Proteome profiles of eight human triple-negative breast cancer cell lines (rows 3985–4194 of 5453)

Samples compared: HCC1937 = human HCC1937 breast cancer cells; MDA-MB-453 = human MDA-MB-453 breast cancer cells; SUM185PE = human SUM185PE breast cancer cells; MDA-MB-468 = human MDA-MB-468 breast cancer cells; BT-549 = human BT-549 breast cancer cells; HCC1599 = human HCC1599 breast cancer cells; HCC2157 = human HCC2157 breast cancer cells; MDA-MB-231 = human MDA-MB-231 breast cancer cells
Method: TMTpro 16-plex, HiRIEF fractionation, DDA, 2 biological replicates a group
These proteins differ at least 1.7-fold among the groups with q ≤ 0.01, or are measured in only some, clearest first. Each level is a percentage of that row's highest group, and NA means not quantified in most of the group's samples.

symbol,protein id,protein name,HCC1937,MDA-MB-453,SUM185PE,MDA-MB-468,BT-549,HCC1599,HCC2157,MDA-MB-231
RNGTT,O60942,mRNA-capping enzyme,77,84,52,99,100,90,64,69
PLCE1,ENSP00000509490.1,phospholipase C epsilon 1,61,54,50,63,100,86,79,60
CCND3,P30281,G1/S-specific cyclin-D3,83,75,100,41,50,48,71,56
ISCA2,Q86U28,"Iron-sulfur cluster assembly 2 homolog, mitochondrial",74,100,68,52,51,41,39,60
CDKAL1,Q5VV42,Threonylcarbamoyladenosine tRNA methylthiotransferase,79,65,53,90,92,67,63,100
TRIB3,Q96RU7,Tribbles homolog 3,83,68,100,96,55,58,64,58
TOMM70,O94826,Mitochondrial import receptor subunit TOM70,66,65,66,56,61,52,100,67
AKNA,Q7Z591,Microtubule organization protein AKNA,82,60,77,69,90,100,68,49
NOS1AP,O75052,Carboxyl-terminal PDZ ligand of neuronal nitric oxide synthase protein,92,57,46,61,53,100,47,62
SRSF11,Q05519,Serine/arginine-rich splicing factor 11,68,51,60,54,65,75,100,58
PHACTR4,Q8IZ21,Phosphatase and actin regulator 4,77,65,61,58,100,53,42,52
USP36,Q9P275,Ubiquitin carboxyl-terminal hydrolase 36,54,52,54,67,56,99,100,64
SESN2,P58004,Sestrin-2,53,74,100,52,94,48,42,96
SLC25A5,P05141,ADP/ATP translocase 2,40,65,51,88,78,46,100,71
ARL6,Q9H0F7,ADP-ribosylation factor-like protein 6,50,61,73,73,100,74,76,62
LDB1,ENSP00000392466.2,LIM domain binding 1,52,77,97,64,74,87,100,49
MTO1,ENSP00000506609.1,mitochondrial tRNA translation optimization 1,59,73,45,57,67,53,100,57
HSP90B1,ENSP00000506150.1,heat shock protein 90 beta family member 1,77,81,100,68,89,54,72,95
TRMT10C,Q7L0Y3,tRNA methyltransferase 10 homolog C,57,53,55,54,71,59,100,51
CPAP,Q9HC77,Centrosomal P4.1-associated protein,68,84,51,68,100,83,58,62
FANCD2,Q9BXW9,Fanconi anemia group D2 protein,36,100,40,40,54,86,67,38
IRF3,Q14653,Interferon regulatory factor 3,89,70,61,100,83,48,60,92
SLC25A29,ENSP00000452324.1,solute carrier family 25 member 29,69,83,71,58,100,50,88,76
DHX32,Q7L7V1,Putative pre-mRNA-splicing factor ATP-dependent RNA helicase DHX32,52,49,76,49,38,100,65,73
PNMA8A,Q86V59,Paraneoplastic antigen-like protein 8A,73,61,46,78,83,72,87,100
ACOX3,O15254,Peroxisomal acyl-coenzyme A oxidase 3,38,58,49,64,58,64,100,69
OS9,Q13438,Protein OS-9,64,100,98,46,64,50,62,54
HARS1,ENSP00000502594.1,histidyl-tRNA synthetase 1,70,76,79,74,100,53,80,97
WARS2,Q9UGM6,"Tryptophan--tRNA ligase, mitochondrial",61,56,81,53,55,57,100,53
SORL1,Q92673,Sortilin-related receptor,40,100,87,83,44,42,72,75
RIPK2,O43353,Receptor-interacting serine/threonine-protein kinase 2,91,88,58,67,93,82,100,56
DNAJB1,P25685,DnaJ homolog subfamily B member 1,100,48,48,55,40,49,56,43
DGCR8,ENSP00000372488.2,DGCR8 microprocessor complex subunit,59,89,57,67,68,89,100,54
XPO4,Q9C0E2,Exportin-4,48,61,40,46,76,63,100,62
USP25,Q9UHP3,Ubiquitin carboxyl-terminal hydrolase 25,54,61,82,95,63,100,52,81
ATF2,ENSP00000386326.1,activating transcription factor 2,100,78,63,61,58,67,40,49
CEP128,Q6ZU80,Centrosomal protein of 128 kDa,97,100,54,48,50,63,39,65
SNAP23,O00161,Synaptosomal-associated protein 23,66,100,47,55,60,54,43,55
HSF1,ENSP00000383590.5,heat shock transcription factor 1,100,66,61,48,66,76,73,50
SDR39U1,Q9NRG7,Epimerase family protein SDR39U1,82,94,91,51,63,55,100,60
SMIM20,Q8N5G0,Small integral membrane protein 20,59,58,60,100,56,100,43,67
FARSA,Q9Y285,Phenylalanine--tRNA ligase alpha subunit,68,93,70,64,54,100,71,71
DDX55,Q8NHQ9,ATP-dependent RNA helicase DDX55,48,77,63,49,63,98,100,76
PITPNA,Q00169,Phosphatidylinositol transfer protein alpha isoform,82,50,100,67,96,67,73,71
SPC25,Q9HBM1,Kinetochore protein Spc25,100,52,39,88,74,69,42,72
ZBED5,Q49AG3,Zinc finger BED domain-containing protein 5,43,64,100,82,42,69,55,69
XPOT,O43592,Exportin-T,43,46,100,53,72,67,67,65
RRP1B,Q14684,Ribosomal RNA processing protein 1 homolog B,57,59,62,91,86,100,92,68
BCCIP,Q9P287,BRCA2 and CDKN1A-interacting protein,97,58,62,62,47,100,52,59
ATP8B1,O43520,Phospholipid-transporting ATPase IC,39,70,100,41,46,37,35,42
ENSP00000485630.2,ENSP00000485630.2,novel protein,65,59,79,94,57,100,100,59
TIMELESS,Q9UNS1,Protein timeless homolog,56,100,44,62,64,65,72,52
MCM10,Q7L590,Protein MCM10 homolog,64,69,48,60,74,82,100,57
PURA,Q00577,Transcriptional activator protein Pur-alpha,76,63,100,67,56,48,44,64
RAB23,Q9ULC3,Ras-related protein Rab-23,71,61,53,71,100,58,55,86
SPG7,ENSP00000495967.1,"SPG7 matrix AAA peptidase subunit, paraplegin",63,78,69,70,59,48,100,57
ENTPD7,Q9NQZ7,Ectonucleoside triphosphate diphosphohydrolase 7,45,64,67,64,100,50,67,50
HNRNPL,P14866,Heterogeneous nuclear ribonucleoprotein L,56,72,63,72,59,100,64,54
SPEN,Q96T58,Msx2-interacting protein,72,100,60,73,80,54,62,63
ACSM3,ENSP00000457608.1,acyl-CoA synthetase medium chain family member 3,60,51,47,55,57,100,72,51
PHAF1,Q9BSU1,Phagosome assembly factor 1,57,89,45,68,52,100,84,75
NRM,Q8IXM6,Nurim,47,72,56,53,86,69,64,100
SRPRB,Q9Y5M8,Signal recognition particle receptor subunit beta,59,54,80,72,70,67,100,57
KIF7,Q2M1P5,Kinesin-like protein KIF7,100,56,53,49,58,71,48,94
RNF2,Q99496,E3 ubiquitin-protein ligase RING2,46,41,65,45,69,100,53,53
TTC33,Q6PID6,Tetratricopeptide repeat protein 33,76,54,61,93,51,100,89,55
TTC1,Q99614,Tetratricopeptide repeat protein 1,100,36,45,65,66,46,38,54
EHMT1,ENSP00000490328.1,euchromatic histone lysine methyltransferase 1,49,100,52,51,57,67,63,50
ENSP00000494768.2,ENSP00000494768.2,,55,100,55,50,59,53,47,57
PPIC,P45877,Peptidyl-prolyl cis-trans isomerase C,100,78,41,64,57,45,75,50
GPATCH1,Q9BRR8,G patch domain-containing protein 1,71,68,48,49,37,100,38,44
ATXN1,P54253,Ataxin-1,55,90,88,100,55,62,59,65
SMIM7,ENSP00000471293.1,small integral membrane protein 7,100,76,61,78,54,51,41,72
ATXN7L1,Q9ULK2,Ataxin-7-like protein 1,55,70,97,50,53,100,76,60
PAAT,Q9H8K7,ATPase PAAT,82,70,47,74,99,68,43,100
POLG2,Q9UHN1,DNA polymerase subunit gamma-2,66,87,73,52,58,98,100,65
ANKZF1,Q9H8Y5,tRNA endonuclease ANKZF1,50,79,100,90,73,81,81,70
C2orf15,Q8WU43,Uncharacterized protein C2orf15,73,100,89,71,53,48,59,49
RIOK3,ENSP00000463660.1,RIO kinase 3,94,63,71,74,71,58,55,100
DCBLD1,Q8N8Z6,"Discoidin, CUB and LCCL domain-containing protein 1",78,55,62,87,100,60,68,65
TCEANC2,Q96MN5,Transcription elongation factor A N-terminal and central domain-containing protein 2,79,100,50,81,82,91,96,66
TOB2,Q14106,Protein Tob2,56,100,48,55,66,61,69,48
ARID4B,Q4LE39,AT-rich interactive domain-containing protein 4B,78,100,80,65,43,85,52,54
CCDC106,ENSP00000466521.1,coiled-coil domain containing 106,88,100,89,41,65,65,59,47
DDHD1,ENSP00000483405.1,DDHD domain containing 1,64,83,100,58,67,53,55,76
TMEM30B,Q3MIR4,Cell cycle control protein 50B,53,61,100,47,41,48,41,41
PEDS1-UBE2V1,ENSP00000344166.2,PEDS1-UBE2V1 readthrough,74,40,100,44,60,56,39,66
MCM3,P25205,DNA replication licensing factor MCM3,72,76,41,68,64,78,100,62
C15orf61,A6NNL5,Uncharacterized protein C15orf61,52,100,66,58,64,66,85,59
TRIM4,Q9C037,E3 ubiquitin-protein ligase TRIM4,59,100,65,75,94,72,54,77
NKIRAS2,ENSP00000468245.1,NFKB inhibitor interacting Ras like 2,60,70,100,63,56,68,54,59
PSEN1,P49768,Presenilin-1,54,64,53,50,100,41,48,56
MYORG,Q6NSJ0,Myogenesis-regulating glycosidase,73,100,61,82,47,68,62,48
WDR74,Q6RFH5,WD repeat-containing protein 74,79,48,58,100,63,76,77,84
MASTL,Q96GX5,Serine/threonine-protein kinase greatwall,70,64,44,64,63,58,100,60
PLCB1,Q9NQ66,"1-phosphatidylinositol 4,5-bisphosphate phosphodiesterase beta-1",51,100,91,56,59,68,97,52
COX11,Q9Y6N1,"Cytochrome c oxidase assembly protein COX11, mitochondrial",64,92,47,72,55,61,55,100
BIN3,Q9NQY0,Bridging integrator 3,67,54,71,72,100,45,43,95
SLC44A1,Q8WWI5,Choline transporter-like protein 1,94,70,100,92,46,84,59,72
MCM7,P33993,DNA replication licensing factor MCM7,76,74,41,63,66,80,100,60
TRAF3IP2,O43734,E3 ubiquitin ligase TRAF3IP2,78,73,50,72,67,100,57,56
SNX27,Q96L92,Sorting nexin-27,47,81,64,60,80,100,75,72
ARHGEF26,Q96DR7,Rho guanine nucleotide exchange factor 26,49,100,61,63,62,68,80,78
MARS2,Q96GW9,"Methionine--tRNA ligase, mitochondrial",77,59,64,55,44,100,70,60
SHQ1,Q6PI26,Protein SHQ1 homolog,47,100,55,71,86,50,49,73
DNASE1L1,P49184,Deoxyribonuclease-1-like 1,63,75,53,100,52,47,58,90
RAB9A,P51151,Ras-related protein Rab-9A,100,66,88,75,87,42,55,73
ADAR,ENSP00000505996.1,adenosine deaminase RNA specific,46,64,59,53,60,100,73,52
ZNF326,Q5BKZ1,DBIRD complex subunit ZNF326,74,71,68,71,75,100,94,52
VDAC1,P21796,Non-selective voltage-gated ion channel VDAC1,65,66,100,59,61,54,97,75
CHPF2,ENSP00000418914.1,chondroitin polymerizing factor 2,58,52,63,67,97,49,71,100
RAD50,Q92878,DNA repair protein RAD50,71,100,63,69,48,72,39,98
LATS1,O95835,Serine/threonine-protein kinase LATS1,51,56,54,78,77,100,49,74
PLAA,Q9Y263,Phospholipase A-2-activating protein,38,48,42,46,90,49,100,50
IDH3G,P51553,"Isocitrate dehydrogenase [NAD] subunit gamma, mitochondrial",60,66,100,74,69,54,79,72
SIX1,Q15475,Homeobox protein SIX1,49,77,71,58,100,70,46,54
GALT,P07902,Galactose-1-phosphate uridylyltransferase,93,83,47,93,51,64,100,79
EHBP1,Q8NDI1,EH domain-binding protein 1,57,50,47,70,70,70,50,100
NFAT5,O94916,Nuclear factor of activated T-cells 5,100,59,60,65,69,64,52,77
TBCEL,Q5QJ74,Tubulin-specific chaperone cofactor E-like protein,70,68,100,55,69,52,73,82
TTC17,Q96AE7,Tetratricopeptide repeat protein 17,44,57,72,78,66,49,100,88
CALR,P27797,Calreticulin,100,67,94,73,84,46,62,93
FBXL6,Q8N531,F-box/LRR-repeat protein 6,100,100,80,57,59,70,88,62
PAPOLG,Q9BWT3,Poly(A) polymerase gamma,47,55,49,58,48,100,70,49
MOCS1,Q9NZB8,Molybdenum cofactor biosynthesis protein 1,100,51,56,87,79,72,100,83
ADSS2,P30520,Adenylosuccinate synthetase isozyme 2,75,95,75,89,53,100,94,80
PBX1,P40424,Pre-B-cell leukemia transcription factor 1,67,100,94,76,72,100,76,50
PRR12,Q9ULL5,Proline-rich protein 12,57,100,63,68,53,67,55,57
APLF,Q8IW19,Aprataxin and PNK-like factor,54,44,83,78,69,65,63,100
USP47,Q96K76,Ubiquitin carboxyl-terminal hydrolase 47,45,47,100,48,56,51,46,72
GRB10,Q13322,Growth factor receptor-bound protein 10,55,51,56,62,79,73,69,100
TFDP1,ENSP00000386145.2,transcription factor Dp-1,100,47,53,94,76,63,45,54
UBE2Q1,Q7Z7E8,Ubiquitin-conjugating enzyme E2 Q1,56,81,61,76,73,95,100,60
TMEM237,Q96Q45,Transmembrane protein 237,51,79,58,83,100,57,59,59
CDC123,O75794,Translation initiation factor eIF2 assembly protein,48,48,56,64,100,52,83,73
MICALL1,ENSP00000404543.2,MICAL like 1,85,66,64,74,100,77,58,46
RIPK4,P57078,Receptor-interacting serine/threonine-protein kinase 4,54,51,59,76,68,95,100,60
MANSC1,Q9H8J5,MANSC domain-containing protein 1,100,89,85,56,35,56,48,44
INPPL1,O15357,"Phosphatidylinositol 3,4,5-trisphosphate 5-phosphatase 2",46,100,82,62,70,63,73,83
GTPBP3,Q969Y2,"5-taurinomethyluridine-[tRNA] synthase subunit GTPB3, mitochondrial",73,64,51,63,56,71,100,58
OSBPL7,Q9BZF2,Oxysterol-binding protein-related protein 7,99,100,55,77,47,50,65,70
GCC1,Q96CN9,GRIP and coiled-coil domain-containing protein 1,89,75,100,69,48,65,35,61
AZI2,Q9H6S1,5-azacytidine-induced protein 2,57,88,58,52,100,66,48,75
SPC24,Q8NBT2,Kinetochore protein Spc24,100,53,43,90,75,68,41,69
MVB12B,Q9H7P6,Multivesicular body subunit 12B,69,62,100,85,54,91,55,93
RTN4IP1,Q8WWV3,"NAD(P)H oxidoreductase RTN4IP1, mitochondrial",77,56,68,74,53,72,100,57
PDIA3,P30101,Protein disulfide-isomerase A3,85,97,100,57,60,52,60,62
SBF1,ENSP00000509215.1,SET binding factor 1,38,59,100,55,47,51,43,49
DCTPP1,Q9H773,dCTP pyrophosphatase 1,100,78,46,44,47,60,47,37
RAD51B,ENSP00000375101.4,RAD51 paralog B,100,84,62,47,72,73,75,79
DHX37,Q8IY37,Probable ATP-dependent RNA helicase DHX37,50,66,49,63,71,63,100,67
ANGEL2,Q5VTE6,Protein angel homolog 2,52,82,82,60,62,72,100,53
ARPC1A,Q92747,Actin-related protein 2/3 complex subunit 1A,49,82,100,44,53,77,96,82
HSPA9,P38646,"Stress-70 protein, mitochondrial",70,62,83,57,86,58,100,65
NADSYN1,Q6IA69,Glutamine-dependent NAD(+) synthetase,51,100,83,68,41,57,79,97
HIBADH,P31937,"3-hydroxyisobutyrate dehydrogenase, mitochondrial",100,50,88,90,45,66,75,94
GTPBP6,O43824,Putative GTP-binding protein 6,73,89,78,55,60,52,100,85
MINK1,Q8N4C8,Misshapen-like kinase 1,81,46,100,70,80,51,58,78
COA7,Q96BR5,Cytochrome c oxidase assembly factor 7,43,60,45,65,77,100,74,47
LCA5,Q86VQ0,Lebercilin,100,40,64,78,53,61,48,55
TBC1D20,ENSP00000504974.1,TBC1 domain family member 20,57,60,100,57,57,50,65,58
GRIP1,ENSP00000446047.1,glutamate receptor interacting protein 1,50,78,100,89,51,86,83,53
ZNF865,P0CJ78,Zinc finger protein 865,67,65,100,48,61,69,56,57
PSMG1,O95456,Proteasome assembly chaperone 1,48,52,45,100,56,64,69,72
DIABLO,Q9NR28,Diablo IAP-binding mitochondrial protein,61,66,100,61,54,68,48,63
ARHGEF18,ENSP00000319200.8,Rho/Rac guanine nucleotide exchange factor 18,69,68,49,65,65,53,48,100
SEPTIN10,Q9P0V9,Septin-10,65,53,88,95,66,70,41,100
E2F5,Q15329,Transcription factor E2F5,57,53,86,53,96,100,61,49
SINHCAF,Q9NP50,SIN3-HDAC complex-associated factor,64,48,100,65,54,97,77,67
OFD1,O75665,Centriole and centriolar satellite protein OFD1,100,56,56,69,75,48,45,71
MYLK2,Q9H1R3,"Myosin light chain kinase 2, skeletal/cardiac muscle",52,63,81,76,50,54,72,100
TRNT1,Q96Q11,"CCA tRNA nucleotidyltransferase 1, mitochondrial",72,59,71,61,99,100,97,58
DNM1,ENSP00000486437.1,dynamin 1,66,55,54,64,52,77,100,82
TOM1L1,ENSP00000408958.2,target of myb1 like 1 membrane trafficking protein,76,100,73,56,53,74,47,74
METTL13,Q8N6R0,eEF1A lysine and N-terminal methyltransferase,54,57,57,58,64,79,100,51
KDM8,Q8N371,Bifunctional peptidase and arginyl-hydroxylase JMJD5,60,100,65,55,80,60,63,88
METTL5,Q9NRN9,rRNA N(6)-adenosine-methyltransferase METTL5,55,73,44,73,54,58,46,100
AGO1,Q9UL18,Protein argonaute-1,44,100,50,96,60,64,70,71
MSTO1,Q9BUK6,Protein misato homolog 1,55,81,70,66,77,88,100,78
MYO5A,Q9Y4I1,Unconventional myosin-Va,60,45,83,92,99,100,60,89
CHD2,O14647,Chromodomain-helicase-DNA-binding protein 2,71,58,65,59,52,66,100,54
PLA2G15,Q8NCC3,Lysosomal phospholipase A and acyltransferase,66,81,100,60,54,67,54,62
PHF8,Q9UPP1,Histone lysine demethylase PHF8,51,99,66,80,61,70,100,65
NCOA2,Q15596,Nuclear receptor coactivator 2,63,81,76,60,74,100,98,50
WDR44,Q5JSH3,WD repeat-containing protein 44,47,67,61,84,72,46,58,100
BID,P55957,BH3-interacting domain death agonist,100,39,61,88,51,53,54,43
LMTK2,Q8IWU2,Serine/threonine-protein kinase LMTK2,69,60,100,80,54,90,66,87
MTX1,Q13505,Metaxin-1,79,75,64,63,52,48,100,66
CNST,Q6PJW8,Consortin,57,100,60,64,54,70,76,64
RAP1A,P62834,Ras-related protein Rap-1A,100,50,63,65,61,49,71,65
TUBA4A,P68366,Tubulin alpha-4A chain,77,78,100,55,67,61,67,93
RHEB,Q15382,GTP-binding protein Rheb,49,45,48,64,79,48,79,100
TMEM87A,Q8NBN3,Transmembrane protein 87A,42,69,84,55,49,44,100,45
SLC9A6,Q92581,Sodium/hydrogen exchanger 6,65,42,51,74,100,49,65,82
UBE3C,Q15386,Ubiquitin-protein ligase E3C,43,47,48,39,54,51,100,73
TOMM40L,Q969M1,Mitochondrial import receptor subunit TOM40B,56,78,59,54,50,59,100,66
PCYOX1,Q9UHG3,Prenylcysteine oxidase 1,54,63,91,69,41,61,100,72
STK11IP,Q8N1F8,Serine/threonine-protein kinase 11-interacting protein,45,77,65,63,79,48,100,50
GATB,O75879,"Glutamyl-tRNA(Gln) amidotransferase subunit B, mitochondrial",100,74,65,66,71,64,97,56
ARHGAP11A,Q6P4F7,Rho GTPase-activating protein 11A,71,100,52,67,74,97,68,67
ARHGAP39,Q9C0H5,Rho GTPase-activating protein 39,60,71,78,53,100,90,81,54
SNIP1,Q8TAD8,Smad nuclear-interacting protein 1,56,61,42,100,69,49,55,46
KLC4,Q9NSK0,Kinesin light chain 4,75,52,87,66,46,100,59,60
CD47,Q08722,Leukocyte surface antigen CD47,66,39,65,77,96,50,53,100
ARID5B,ENSP00000506119.1,AT-rich interaction domain 5B,56,76,73,67,72,62,100,55
ATG4C,Q96DT6,Cysteine protease ATG4C,54,67,69,87,100,86,94,86
OPA1,O60313,"Dynamin-like GTPase OPA1, mitochondrial",100,86,67,56,66,50,81,74
SH3BGRL3,Q9H299,SH3 domain-binding glutamic acid-rich-like protein 3,69,59,67,70,88,46,54,100
VASN,Q6EMK4,Vasorin,71,100,90,64,57,46,61,55
PYCR2,Q96C36,Pyrroline-5-carboxylate reductase 2,74,88,67,58,56,65,100,95